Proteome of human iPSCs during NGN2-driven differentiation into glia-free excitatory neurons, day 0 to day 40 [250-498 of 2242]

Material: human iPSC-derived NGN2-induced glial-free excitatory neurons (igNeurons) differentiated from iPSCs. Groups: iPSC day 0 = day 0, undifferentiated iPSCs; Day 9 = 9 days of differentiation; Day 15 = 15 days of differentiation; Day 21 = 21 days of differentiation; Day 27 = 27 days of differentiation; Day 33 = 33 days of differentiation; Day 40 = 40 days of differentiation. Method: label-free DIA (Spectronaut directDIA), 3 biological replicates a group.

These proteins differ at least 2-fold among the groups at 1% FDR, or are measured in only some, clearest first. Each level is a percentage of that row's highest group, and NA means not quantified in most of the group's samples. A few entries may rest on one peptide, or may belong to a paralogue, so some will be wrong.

symbol	accession	name	iPSC day 0	Day 9	Day 15	Day 21	Day 27	Day 33	Day 40
SF3A3	Q12874	Splicing factor 3A subunit 3	100	46	33	28	25	18	15
CDS2	O95674	Phosphatidate cytidylyltransferase 2	11	86	99	96	88	100	85
RGS10	O43665	Regulator of G-protein signaling 10	3	100	49	31	21	21	18
STAT1	P42224	Signal transducer and activator of transcription 1-alpha/beta	100	5	11	18	18	17	18
PPFIA3	O75145	Liprin-alpha-3	9	59	91	94	92	94	100
CORO7	P57737	Coronin-7	12	79	100	87	64	47	35
TOLLIP	Q9H0E2	Toll-interacting protein	16	76	86	95	93	96	100
ATPAF2	Q8N5M1	ATP synthase mitochondrial F1 complex assembly factor 2	9	84	100	88	85	80	80
NEFH	P12036	Neurofilament heavy polypeptide	NA	7	13	31	53	84	100
CADM4	Q8NFZ8	Cell adhesion molecule 4	10	29	55	86	86	88	100
HSDL1	Q3SXM5	Inactive hydroxysteroid dehydrogenase-like protein 1	14	70	92	97	93	99	100
PAFAH1B3	Q15102	Platelet-activating factor acetylhydrolase IB subunit alpha1	15	68	84	100	95	87	72
MMAA	Q8IVH4	Methylmalonic aciduria type A protein, mitochondrial	3	63	82	68	69	86	100
SH3GLB1	Q9Y371	Endophilin-B1	13	58	61	79	87	98	100
LRRC4B	Q9NT99	Leucine-rich repeat-containing protein 4B	7	65	100	96	82	86	79
DRG1	Q9Y295	Developmentally-regulated GTP-binding protein 1	100	19	14	12	12	7	10
BCCIP	Q9P287	BRCA2 and CDKN1A-interacting protein	100	16	11	10	5	3	NA
DPYSL3	Q14195	Dihydropyrimidinase-related protein 3	14	51	82	89	100	99	90
TMPO	P42167	Lamina-associated polypeptide 2, isoforms beta/gamma	100	60	48	32	23	17	15
NUP50	Q9UKX7	Nuclear pore complex protein Nup50	100	25	18	15	13	11	9
HAT1	O14929	Histone acetyltransferase type B catalytic subunit	100	12	9	2	<1	NA	NA
NUDT3	O95989	Diphosphoinositol polyphosphate phosphohydrolase 1	9	53	77	100	88	75	82
F11R	Q9Y624	Junctional adhesion molecule A	100	28	25	19	13	12	10
SGIP1	Q9BQI5	SH3-containing GRB2-like protein 3-interacting protein 1	4	21	43	48	78	79	100
CISD1	Q9NZ45	CDGSH iron-sulfur domain-containing protein 1	7	21	24	42	55	73	100
RPS8	P62241	Small ribosomal subunit protein eS8	100	16	15	14	12	10	11
CWC27	Q6UX04	Spliceosome-associated protein CWC27 homolog	100	20	15	12	12	9	6
OPA1	O60313	Dynamin-like GTPase OPA1, mitochondrial	18	42	58	68	80	94	100
ACAT1	P24752	Acetyl-CoA acetyltransferase, mitochondrial	14	32	44	55	69	86	100
PGM2L1	Q6PCE3	Glucose 1,6-bisphosphate synthase	13	29	46	58	81	84	100
GABARAPL2	P60520	Gamma-aminobutyric acid receptor-associated protein-like 2	16	52	65	69	91	91	100
IDE	P14735	Insulin-degrading enzyme	100	24	17	14	13	13	13
RPL18	Q07020	Large ribosomal subunit protein eL18	100	20	16	15	12	10	10
BYSL	Q13895	Bystin	100	17	10	11	10	8	6
H4C1	P62805	Histone H4	8	100	56	79	47	48	30
SLC16A1	P53985	Monocarboxylate transporter 1	100	32	26	20	14	14	10
ATP6V1E1	P36543	V-type proton ATPase subunit E 1	9	35	37	53	78	84	100
PRKAR2B	P31323	cAMP-dependent protein kinase type II-beta regulatory subunit	7	37	77	95	100	92	84
PFAS	O15067	Phosphoribosylformylglycinamidine synthase	100	37	32	25	21	18	16
MBLAC2	Q68D91	Acyl-coenzyme A thioesterase MBLAC2	12	31	52	63	80	92	100
NHERF1	O14745	Na(+)/H(+) exchange regulatory cofactor NHE-RF1	100	33	15	10	8	5	4
SHMT2	P34897	Serine hydroxymethyltransferase, mitochondrial	100	41	25	18	17	15	17
WASF1	Q92558	Actin-binding protein WASF1	9	47	76	92	100	83	84
ADD2	P35612	Beta-adducin	13	61	71	78	95	89	100
XRN2	Q9H0D6	5'-3' exoribonuclease 2	100	28	22	19	17	11	12
TUBA8	Q9NY65	Tubulin alpha-8 chain	11	68	84	82	100	94	94
SOD2	P04179	Superoxide dismutase [Mn], mitochondrial	9	31	42	49	71	66	100
GMPS	P49915	GMP synthase [glutamine-hydrolyzing]	100	26	16	14	13	12	13
SBF1	O95248	Myotubularin-related protein 5	10	49	100	98	99	95	93
CYB5R1	Q9UHQ9	NADH-cytochrome b5 reductase 1	9	52	60	62	73	82	100
SLC1A5	Q15758	Neutral amino acid transporter B(0)	100	30	25	22	12	13	8
ANXA2	P07355	Annexin A2	9	80	50	74	80	91	100
VAT1L	Q9HCJ6	Synaptic vesicle membrane protein VAT-1 homolog-like	11	40	56	64	82	90	100
TSR1	Q2NL82	Pre-rRNA-processing protein TSR1 homolog	100	7	8	5	11	10	<1
AK3	Q9UIJ7	GTP:AMP phosphotransferase AK3, mitochondrial	5	39	34	42	68	78	100
TMEFF1	Q8IYR6	Tomoregulin-1	8	57	90	100	65	75	79
CNN2	Q99439	Calponin-2	100	49	33	25	21	17	13
TMX4	Q9H1E5	Thioredoxin-related transmembrane protein 4	11	34	53	65	76	88	100
IFIT5	Q13325	Interferon-induced protein with tetratricopeptide repeats 5	9	53	81	91	94	100	79
GSK3B	P49841	Glycogen synthase kinase-3 beta	15	68	91	100	92	85	87
CRACD	Q6ZU35	Capping protein-inhibiting regulator of actin dynamics	7	92	100	83	71	60	62
CD81	P60033	CD81 antigen	14	76	91	99	87	91	100
CHCHD6	Q9BRQ6	MICOS complex subunit MIC25	10	59	60	86	87	98	100
RPS19	P39019	Small ribosomal subunit protein eS19	100	29	21	23	21	20	18
GSTM3	P21266	Glutathione S-transferase Mu 3	<1	25	32	63	76	96	100
TTC38	Q5R3I4	Tetratricopeptide repeat protein 38	100	6	7	10	17	25	28
ARHGAP35	Q9NRY4	Rho GTPase-activating protein 35	12	36	59	76	93	78	100
SCD	O00767	Stearoyl-CoA desaturase	100	12	12	11	9	6	5
AGRN	O00468	Agrin	8	47	65	86	69	81	100
APRT	P07741	Adenine phosphoribosyltransferase	100	32	18	14	13	12	13
RPS17	P08708	Small ribosomal subunit protein eS17	100	26	17	20	20	17	15
SUPT5H	O00267	Transcription elongation factor SPT5	100	29	24	17	16	13	10
HMGB2	P26583	High mobility group protein B2	100	68	38	18	9	7	11
RRP1B	Q14684	Ribosomal RNA processing protein 1 homolog B	100	11	5	4	NA	NA	2
BSCL2	Q96G97	Seipin	13	92	74	81	100	99	96
CEP170	Q5SW79	Centrosomal protein of 170 kDa	13	83	100	94	90	79	76
HNRNPM	P52272	Heterogeneous nuclear ribonucleoprotein M	100	48	41	32	27	22	20
SUPT6H	Q7KZ85	Transcription elongation factor SPT6	100	20	20	13	13	14	6
HTRA2	O43464	Serine protease HTRA2, mitochondrial	7	50	80	81	100	97	100
DYNC1I1	O14576	Cytoplasmic dynein 1 intermediate chain 1	3	29	49	70	85	97	100
GAA	P10253	Lysosomal alpha-glucosidase	14	100	89	74	56	51	52
G3BP1	Q13283	Ras GTPase-activating protein-binding protein 1	100	26	19	18	17	13	13
RPL21	P46778	Large ribosomal subunit protein eL21	100	26	21	19	19	18	15
FSD1	Q9BTV5	Fibronectin type III and SPRY domain-containing protein 1	12	44	81	81	100	96	96
RPL22	P35268	Large ribosomal subunit protein eL22	100	25	18	18	18	15	13
SNX18	Q96RF0	Sorting nexin-18	16	100	63	36	22	13	11
RPL18A	Q02543	Large ribosomal subunit protein eL20	100	22	16	16	15	10	9
ACTR1A	P61163	Alpha-centractin	17	90	93	93	100	93	97
PAK3	O75914	Serine/threonine-protein kinase PAK 3	7	21	44	61	72	76	100
EZR	P15311	Ezrin	100	45	17	12	9	10	12
ATP6V0D1	P61421	V-type proton ATPase subunit d 1	13	46	46	66	75	90	100
WDR3	Q9UNX4	WD repeat-containing protein 3	100	24	14	11	11	9	NA
FKBP10	Q96AY3	Peptidyl-prolyl cis-trans isomerase FKBP10	100	25	12	9	2	5	NA
PIP4K2B	P78356	Phosphatidylinositol 5-phosphate 4-kinase type-2 beta	12	57	96	95	97	100	92
UCK2	Q9BZX2	Uridine-cytidine kinase 2	100	16	11	10	13	7	8
ABL2	P42684	Tyrosine-protein kinase ABL2	12	40	68	79	92	97	100
RPL27	P61353	Large ribosomal subunit protein eL27	100	36	25	23	17	16	13
CTSC	P53634	Dipeptidyl peptidase 1	100	63	44	30	21	16	12
SF3B1	O75533	Splicing factor 3B subunit 1	100	44	39	28	22	17	13
SCAMP1	O15126	Secretory carrier-associated membrane protein 1	10	41	58	76	77	90	100
LMNB1	P20700	Lamin-B1	100	50	34	24	18	14	13
RPL11	P62913	Large ribosomal subunit protein uL5	100	25	21	21	20	18	17
RPL12	P30050	Large ribosomal subunit protein uL11	100	36	23	24	24	22	19
CSRP2	Q16527	Cysteine and glycine-rich protein 2	100	16	8	5	NA	NA	NA
PDS5A	Q29RF7	Sister chromatid cohesion protein PDS5 homolog A	100	22	19	13	11	13	8
CAP2	P40123	Adenylyl cyclase-associated protein 2	12	80	100	90	74	68	55
TXLNG	Q9NUQ3	Gamma-taxilin	100	15	14	8	8	5	5
SUCLG1	P53597	Succinate--CoA ligase [ADP/GDP-forming] subunit alpha, mitochondrial	18	42	56	63	73	84	100
ERC1	Q8IUD2	ELKS/Rab6-interacting/CAST family member 1	11	42	69	85	98	100	97
CKB	P12277	Creatine kinase B-type	16	100	87	61	47	46	46
CTNND2	Q9UQB3	Catenin delta-2	3	46	67	84	91	100	99
RPS2	P15880	Small ribosomal subunit protein uS5	100	28	25	24	22	20	19
SARM1	Q6SZW1	NAD(+) hydrolase SARM1	16	89	98	100	97	93	85
ROBO1	Q9Y6N7	Roundabout homolog 1	11	58	99	100	99	90	86
PCYOX1L	Q8NBM8	Prenylcysteine oxidase 1-like	12	56	61	54	67	85	100
SH3GLB2	Q9NR46	Endophilin-B2	17	50	45	61	68	89	100
CSRP1	P21291	Cysteine and glycine-rich protein 1	8	52	81	70	55	88	100
TUBB2B	Q9BVA1	Tubulin beta-2B chain	9	55	86	94	95	100	91
PLCL2	Q9UPR0	Inactive phospholipase C-like protein 2	10	100	56	36	24	21	18
ABHD16A	O95870	Phosphatidylserine lipase ABHD16A	15	78	76	78	87	95	100
IGF2BP3	O00425	Insulin-like growth factor 2 mRNA-binding protein 3	100	76	61	42	30	21	16
COTL1	Q14019	Coactosin-like protein	14	100	75	71	75	66	65
GLRX	P35754	Glutaredoxin-1	10	69	100	56	52	56	51
PCMT1	P22061	Protein-L-isoaspartate(D-aspartate) O-methyltransferase	22	83	94	94	97	98	100
TIPRL	O75663	TIP41-like protein	21	56	77	81	87	89	100
TPD52	P55327	Tumor protein D52	12	100	67	55	48	64	66
RACK1	P63244	Small ribosomal subunit protein RACK1	100	29	25	23	24	20	19
PODXL	O00592	Podocalyxin	100	34	32	27	17	16	10
TLN2	Q9Y4G6	Talin-2	18	43	69	77	89	87	100
PLXNA4	Q9HCM2	Plexin-A4	3	50	81	87	95	95	100
TMX1	Q9H3N1	Thioredoxin-related transmembrane protein 1	100	67	32	21	15	18	15
RPS18	P62269	Small ribosomal subunit protein uS13	100	37	26	28	26	25	21
HMGB1	P09429	High mobility group protein B1	100	38	27	18	12	13	10
DEK	P35659	Protein DEK	100	27	21	17	12	19	8
RAB3B	P20337	Ras-related protein Rab-3B	15	25	46	61	78	82	100
GALNT7	Q86SF2	N-acetylgalactosaminyltransferase 7	100	21	20	11	1	NA	NA
GSTM2	P28161	Glutathione S-transferase Mu 2	12	78	79	75	79	100	91
IMPDH2	P12268	Inosine-5'-monophosphate dehydrogenase 2	100	35	29	26	24	21	20
DBR1	Q9UK59	Lariat debranching enzyme	100	77	48	28	18	5	NA
KALRN	O60229	Kalirin	13	100	96	87	86	71	62
PIP4P2	Q8N4L2	Type 2 phosphatidylinositol 4,5-bisphosphate 4-phosphatase	7	68	100	99	72	59	53
CRTAP	O75718	Cartilage-associated protein	100	35	NA	NA	3	NA	NA
WDR7	Q9Y4E6	WD repeat-containing protein 7	10	40	73	76	95	91	100
CD59	P13987	CD59 glycoprotein	12	44	69	75	71	98	100
SLC8A1	P32418	Sodium/calcium exchanger 1	NA	22	41	72	67	79	100
CAMK2G	Q13555	Calcium/calmodulin-dependent protein kinase type II subunit gamma	12	30	62	95	100	86	97
ATP6V1C1	P21283	V-type proton ATPase subunit C 1	17	31	39	51	74	88	100
OCRL	Q01968	Inositol polyphosphate 5-phosphatase OCRL	12	52	74	81	89	86	100
HEATR1	Q9H583	HEAT repeat-containing protein 1	100	14	28	10	3	2	4
RBM25	P49756	RNA-binding protein 25	100	41	30	23	21	16	14
CPSF3	Q9UKF6	Cleavage and polyadenylation specificity factor subunit 3	100	33	24	20	19	15	14
CS	O75390	Citrate synthase, mitochondrial	17	38	46	58	68	84	100
RPL7A	P62424	Large ribosomal subunit protein eL8	100	16	10	10	9	11	12
SF3A1	Q15459	Splicing factor 3A subunit 1	100	52	42	32	29	22	18
CNTN2	Q02246	Contactin-2	NA	100	44	29	22	21	23
PAFAH1B1	P43034	Platelet-activating factor acetylhydrolase IB subunit beta	15	68	73	80	98	97	100
ATP6V1D	Q9Y5K8	V-type proton ATPase subunit D	12	45	45	59	75	91	100
SLC25A11	Q02978	Mitochondrial 2-oxoglutarate/malate carrier protein	9	54	52	49	69	84	100
ABLIM2	Q6H8Q1	Actin-binding LIM protein 2	NA	13	37	54	67	83	100
SRSF11	Q05519	Serine/arginine-rich splicing factor 11	100	50	37	27	21	16	14
LAMC1	P11047	Laminin subunit gamma-1	100	16	8	15	10	9	8
CCDC88A	Q3V6T2	Girdin	15	88	93	88	97	94	100
SCCPDH	Q8NBX0	Saccharopine dehydrogenase-like oxidoreductase	16	59	74	79	85	91	100
NUP155	O75694	Nuclear pore complex protein Nup155	100	39	38	28	23	17	19
PLS3	P13797	Plastin-3	100	3	2	8	2	5	1
THRAP3	Q9Y2W1	Thyroid hormone receptor-associated protein 3	100	44	38	31	29	21	17
ADI1	Q9BV57	Acireductone dioxygenase	100	2	NA	NA	NA	NA	NA
RPL31	P62899	Large ribosomal subunit protein eL31	100	30	23	21	19	17	15
RAB2A	P61019	Ras-related protein Rab-2A	17	53	72	88	88	92	100
ADSL	P30566	Adenylosuccinate lyase	100	35	19	20	17	15	12
DCTN2	Q13561	Dynactin subunit 2	24	96	100	96	97	100	95
IPO5	O00410	Importin-5	100	29	23	21	20	16	16
RPL27A	P46776	Large ribosomal subunit protein uL15	100	27	22	21	15	16	13
NSUN2	Q08J23	RNA cytosine C(5)-methyltransferase NSUN2	100	38	31	28	20	18	15
RPL17	P18621	Large ribosomal subunit protein uL22	100	28	24	21	20	17	16
KRAS	P01116	GTPase KRas	15	41	50	66	78	83	100
NAPG	Q99747	Gamma-soluble NSF attachment protein	16	52	41	56	70	86	100
NBEA	Q8NFP9	Neurobeachin	11	35	51	54	71	78	100
CXADR	P78310	Coxsackievirus and adenovirus receptor	14	64	98	100	93	89	80
MAPRE2	Q15555	Microtubule-associated protein RP/EB family member 2	8	42	59	60	87	93	100
RBPMS	Q93062	RNA-binding protein with multiple splicing	100	7	NA	3	8	3	3
CSE1L	P55060	Exportin-2	100	31	23	21	23	21	22
ABAT	P80404	4-aminobutyrate aminotransferase, mitochondrial	9	66	52	45	51	77	100
CDK12	Q9NYV4	Cyclin-dependent kinase 12	100	17	13	13	9	5	NA
RPA1	P27694	Replication protein A 70 kDa DNA-binding subunit	100	31	25	17	13	9	10
PRKRA	O75569	Interferon-inducible double-stranded RNA-dependent protein kinase activator A	21	63	91	95	100	90	93
GNG4	P50150	Guanine nucleotide-binding protein G(I)/G(S)/G(O) subunit gamma-4	10	79	54	68	71	88	100
DCTN1	Q14203	Dynactin subunit 1	19	83	100	89	93	100	95
GRWD1	Q9BQ67	Glutamate-rich WD repeat-containing protein 1	100	16	14	13	12	9	8
PACS2	Q86VP3	Phosphofurin acidic cluster sorting protein 2	13	64	79	93	100	95	84
DTNA	Q9Y4J8	Dystrobrevin alpha	9	29	50	82	93	96	100
NASP	P49321	Nuclear autoantigenic sperm protein	100	12	11	11	11	10	13
PCK2	Q16822	Phosphoenolpyruvate carboxykinase [GTP], mitochondrial	100	92	56	33	23	18	19
KIFAP3	Q92845	Kinesin-associated protein 3	11	38	61	74	84	97	100
AGL	P35573	Glycogen debranching enzyme	15	68	82	80	88	90	100
RPL23A	P62750	Large ribosomal subunit protein uL23	100	37	17	13	9	9	5
KRT8	P05787	Keratin, type II cytoskeletal 8	100	9	8	8	10	8	10
AP3B1	O00203	AP-3 complex subunit beta-1	100	19	12	13	15	13	13
SMARCAD1	Q9H4L7	SWI/SNF-related matrix-associated actin-dependent regulator of chromatin subfamily A containing DEAD/H box 1	100	43	23	23	18	NA	6
PRDX1	Q06830	Peroxiredoxin-1	45	100	72	44	31	22	20
HNRNPF	P52597	Heterogeneous nuclear ribonucleoprotein F	100	42	35	26	18	21	15
NCL	P19338	Nucleolin	100	17	20	12	8	7	8
MCM4	P33991	DNA replication licensing factor MCM4	100	7	4	4	3	NA	2
KIF3A	Q9Y496	Kinesin-like protein KIF3A	10	47	65	64	78	97	100
TEX10	Q9NXF1	Testis-expressed protein 10	100	34	31	20	16	12	13
APOE	P02649	Apolipoprotein E	100	25	19	16	10	10	8
MTREX	P42285	Exosome RNA helicase MTR4	100	19	16	12	11	6	5
EHD4	Q9H223	EH domain-containing protein 4	100	13	10	13	14	23	28
HMGB3	O15347	High mobility group protein B3	100	38	35	22	16	17	12
HEBP1	Q9NRV9	Heme-binding protein 1	100	14	20	26	28	41	47
SUPT16H	Q9Y5B9	FACT complex subunit SPT16	100	18	23	12	8	11	11
MDK	P21741	Midkine	8	100	47	18	9	8	10
RPS14	P62263	Small ribosomal subunit protein uS11	100	28	23	23	23	21	19
SPTAN1	Q13813	Spectrin alpha chain, non-erythrocytic 1	19	35	56	65	76	88	100
ARPC1A	Q92747	Actin-related protein 2/3 complex subunit 1A	23	77	100	97	93	83	80
ADSS1	Q8N142	Adenylosuccinate synthetase isozyme 1	9	38	47	57	75	86	100
PRKACA	P17612	cAMP-dependent protein kinase catalytic subunit alpha	2	31	64	49	68	83	100
RPL10A	P62906	Large ribosomal subunit protein uL1	100	21	13	15	13	15	15
ANXA3	P12429	Annexin A3	100	14	16	12	14	12	8
MYEF2	Q9P2K5	Myelin expression factor 2	17	99	100	79	66	56	46
DYNC1H1	Q14204	Cytoplasmic dynein 1 heavy chain 1	23	88	100	96	85	78	77
PRMT1	Q99873	Protein arginine N-methyltransferase 1	100	30	26	25	25	23	21
ADD1	P35611	Alpha-adducin	20	53	79	83	90	94	100
TRIM24	O15164	Transcription intermediary factor 1-alpha	100	34	32	17	21	23	10
NAT10	Q9H0A0	RNA cytidine acetyltransferase	100	16	13	10	8	10	4
XRCC5	P13010	X-ray repair cross-complementing protein 5	100	44	39	32	29	25	25
IGFBPL1	Q8WX77	Insulin-like growth factor-binding protein-like 1	1	100	51	28	17	12	14
LAP3	P28838	Cytosol aminopeptidase	100	37	24	22	22	21	21
FARP1	Q9Y4F1	FERM, ARHGEF and pleckstrin domain-containing protein 1	17	40	70	85	83	87	100
ACTR10	Q9NZ32	Actin-related protein 10	20	92	86	87	100	90	91
TRIM36	Q9NQ86	E3 ubiquitin-protein ligase TRIM36	14	76	72	75	91	89	100
CTNNA2	P26232	Catenin alpha-2	13	43	75	75	77	90	100
TARS1	P26639	Threonine--tRNA ligase 1, cytoplasmic	100	24	24	22	22	19	19
BUB3	O43684	Mitotic checkpoint protein BUB3	100	44	37	30	26	20	18
MPC2	O95563	Mitochondrial pyruvate carrier 2	14	26	28	47	54	83	100
DHX16	O60231	Pre-mRNA-splicing factor ATP-dependent RNA helicase DHX16	100	42	30	22	20	12	12
SNRNP200	O75643	U5 small nuclear ribonucleoprotein 200 kDa helicase	100	49	47	34	27	22	19
TCOF1	Q13428	Treacle protein	100	17	20	15	14	11	10
NIPSNAP1	Q9BPW8	Protein NipSnap homolog 1	20	59	72	81	84	83	100
PSMG2	Q969U7	Proteasome assembly chaperone 2	100	5	7	8	5	6	NA
RPS11	P62280	Small ribosomal subunit protein uS17	100	26	23	20	22	18	17
CAMK2B	Q13554	Calcium/calmodulin-dependent protein kinase type II subunit beta	NA	22	39	62	78	84	100
RPL13	P26373	Large ribosomal subunit protein eL13	100	32	28	27	24	22	21
DHX15	O43143	ATP-dependent RNA helicase DHX15	100	45	35	27	25	19	20
RPS23	P62266	Small ribosomal subunit protein uS12	100	21	18	17	16	13	13
RMND1	Q9NWS8	Required for meiotic nuclear division protein 1 homolog	13	56	68	81	80	86	100
RPL28	P46779	Large ribosomal subunit protein eL28	100	29	25	21	19	19	14
TUBA4A	P68366	Tubulin alpha-4A chain	15	76	98	93	100	99	89
NOVA2	Q9UNW9	RNA-binding protein Nova-2	19	84	91	93	96	98	100